## Colon proteome of wild-type and legumain-deficient mice, untreated and with DSS-induced colitis

Whole colons were taken from wild-type and legumain-knockout C57BL/6 mice that drank either plain water or 3% dextran sulfate sodium (DSS) for six days. DSS damages the colonic epithelium and causes an acute colitis with heavy infiltration of immune cells. Legumain is a lysosomal cysteine protease that cuts after asparagine residues and is active in colonocytes and macrophages. The tissue was TMT-labelled and fractionated by ion mobility so that the whole proteome and protease-generated N-termini could be read together.

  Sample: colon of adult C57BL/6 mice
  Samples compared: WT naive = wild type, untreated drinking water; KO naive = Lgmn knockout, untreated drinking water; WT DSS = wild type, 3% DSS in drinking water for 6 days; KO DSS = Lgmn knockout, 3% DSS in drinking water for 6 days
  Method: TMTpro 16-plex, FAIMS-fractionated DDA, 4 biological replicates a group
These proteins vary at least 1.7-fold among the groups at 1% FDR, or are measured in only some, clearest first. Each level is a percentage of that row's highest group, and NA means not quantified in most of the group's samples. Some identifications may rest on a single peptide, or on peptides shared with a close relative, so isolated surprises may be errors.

Q921D4 [Med6]: WT naive = 100, KO naive = 9, WT DSS = 64, KO DSS = 8; P07361 [Orm2]: WT naive = 5, KO naive = 7, WT DSS = 30, KO DSS = 100; O35744 [Chil3]: WT naive = 6, KO naive = 13, WT DSS = 36, KO DSS = 100; Q03734 [Serpina3m]: WT naive = 20, KO naive = 14, WT DSS = 62, KO DSS = 100; Q91WP6 [Serpina3n]: WT naive = 22, KO naive = 20, WT DSS = 48, KO DSS = 100; P08071 [Ltf]: WT naive = 18, KO naive = 16, WT DSS = 54, KO DSS = 100; P06797 [Ctsl]: WT naive = 50, KO naive = 100, WT DSS = 37, KO DSS = 64; P35230 [Reg3b]: WT naive = 32, KO naive = 22, WT DSS = 50, KO DSS = 100; Q61941 [Nnt]: WT naive = 38, KO naive = 100, WT DSS = 52, KO DSS = 92; Q9JMC3 [Dnaja4]: WT naive = 24, KO naive = 25, WT DSS = 100, KO DSS = 28; P35821 [Ptpn1]: WT naive = 47, KO naive = 46, WT DSS = 61, KO DSS = 100; P12246 [Apcs]: WT naive = 31, KO naive = 40, WT DSS = 54, KO DSS = 100; Q00623 [Apoa1]: WT naive = 35, KO naive = 34, WT DSS = 100, KO DSS = 49; Q61646 [Hp]: WT naive = 34, KO naive = 40, WT DSS = 73, KO DSS = 100; Q05512-2 [Mark2]: WT naive = 60, KO naive = 81, WT DSS = 37, KO DSS = 100.
P97825 [Jpt1]: WT naive = 48, KO naive = 85, WT DSS = 37, KO DSS = 100; P01942 [Hba]: WT naive = 40, KO naive = 47, WT DSS = 100, KO DSS = 32; Q8VCM7 [Fgg]: WT naive = 34, KO naive = 31, WT DSS = 100, KO DSS = 100; Q91YP3 [Dera]: WT naive = 100, KO naive = 78, WT DSS = 46, KO DSS = 40; Q60590 [Orm1]: WT naive = 39, KO naive = 35, WT DSS = 66, KO DSS = 100; Q8BHS6 [Armcx3]: WT naive = 28, KO naive = 100, WT DSS = 57, KO DSS = 49; Q99PM3 [Gtf2a1]: WT naive = 41, KO naive = 100, WT DSS = 46, KO DSS = 96; A6X935-2 [Itih4]: WT naive = 43, KO naive = 44, WT DSS = 82, KO DSS = 100; Q01320 [Top2a]: WT naive = 100, KO naive = 79, WT DSS = 32, KO DSS = 39; P62806 [H4c1]: WT naive = 44, KO naive = 33, WT DSS = 100, KO DSS = 58; Q9WU79 [Prodh]: WT naive = 100, KO naive = 53, WT DSS = 90, KO DSS = 37; P49290 [Epx]: WT naive = 48, KO naive = 48, WT DSS = 95, KO DSS = 100; Q06890 [Clu]: WT naive = 44, KO naive = 48, WT DSS = 92, KO DSS = 100; Q00897 [Serpina1d]: WT naive = 67, KO naive = 38, WT DSS = 100, KO DSS = 53; Q0P678 [Zc3h18]: WT naive = 89, KO naive = 100, WT DSS = 46, KO DSS = 85.
E9PV24-2 [Fga]: WT naive = 39, KO naive = 39, WT DSS = 91, KO DSS = 100; Q99PL5 [Rrbp1]: WT naive = 54, KO naive = 92, WT DSS = 57, KO DSS = 100; Q8R121-2 [Serpina10]: WT naive = 43, KO naive = 44, WT DSS = 68, KO DSS = 100; P14847 [Crp]: WT naive = 50, KO naive = 47, WT DSS = 80, KO DSS = 100; Q8K0E8 [Fgb]: WT naive = 41, KO naive = 41, WT DSS = 96, KO DSS = 100; Q61878 [Prg2]: WT naive = 42, KO naive = 42, WT DSS = 63, KO DSS = 100; P01027 [C3]: WT naive = 53, KO naive = 51, WT DSS = 99, KO DSS = 100; Q6ZQB6-2 [Ppip5k2]: WT naive = 68, KO naive = 94, WT DSS = 50, KO DSS = 100; O35621 [Pmm1]: WT naive = 51, KO naive = 40, WT DSS = 100, KO DSS = 55; Transmembrane protein 214 (TMEM214) [Tmem214]: WT naive = 96, KO naive = 41, WT DSS = 100, KO DSS = 45; Q61838 [Pzp]: WT naive = 46, KO naive = 47, WT DSS = 100, KO DSS = 96; P09242 [Alpl]: WT naive = 66, KO naive = 53, WT DSS = 86, KO DSS = 100; E9Q5K9-2 [Ythdc1]: WT naive = 83, KO naive = 100, WT DSS = 45, KO DSS = 85; P39654 [Alox15]: WT naive = 57, KO naive = 56, WT DSS = 99, KO DSS = 100; Q9R0M8 [Slc35a2]: WT naive = 100, KO naive = 51, WT DSS = 61, KO DSS = 49.
Q61247 [Serpinf2]: WT naive = 62, KO naive = 52, WT DSS = 92, KO DSS = 100; Q91X72 [Hpx]: WT naive = 50, KO naive = 49, WT DSS = 90, KO DSS = 100; P04186 [Cfb]: WT naive = 59, KO naive = 56, WT DSS = 100, KO DSS = 98; O89053 [Coro1a]: WT naive = 55, KO naive = 57, WT DSS = 80, KO DSS = 100; Q9Z1T2 [Thbs4]: WT naive = 60, KO naive = 100, WT DSS = 57, KO DSS = 53; Q9JM05 [Pias4]: WT naive = 88, KO naive = 100, WT DSS = 53, KO DSS = 93; Q9JKB3 [Ybx3]: WT naive = 78, KO naive = 88, WT DSS = 57, KO DSS = 100; Q02105 [C1qc]: WT naive = 54, KO naive = 61, WT DSS = 73, KO DSS = 100; Q9EQU5-2 [Set]: WT naive = 81, KO naive = 93, WT DSS = 54, KO DSS = 100; Q61599 [Arhgdib]: WT naive = 59, KO naive = 56, WT DSS = 100, KO DSS = 80; Q9R111 [Gda]: WT naive = 56, KO naive = 56, WT DSS = 90, KO DSS = 100; Q08879 [Fbln1]: WT naive = 61, KO naive = 100, WT DSS = 55, KO DSS = 65; Q9QXC1 [Fetub]: WT naive = 73, KO naive = 56, WT DSS = 94, KO DSS = 100.

Acute-phase and inflammatory proteins such as orosomucoid, haptoglobin, serum amyloid P, complement C3, the chitinase-like protein Chil3, lactotransferrin and Reg3b are highest in the DSS groups, and most of them peak in the DSS-treated knockouts. Hemoglobin alpha peaks in the inflamed wild-type colons, which points to blood in the damaged tissue. Nicotinamide nucleotide transhydrogenase is higher in both knockout groups, and this protein differs between C57BL/6 substrains, so part of the genotype difference may come from genetic background and not from the loss of legumain.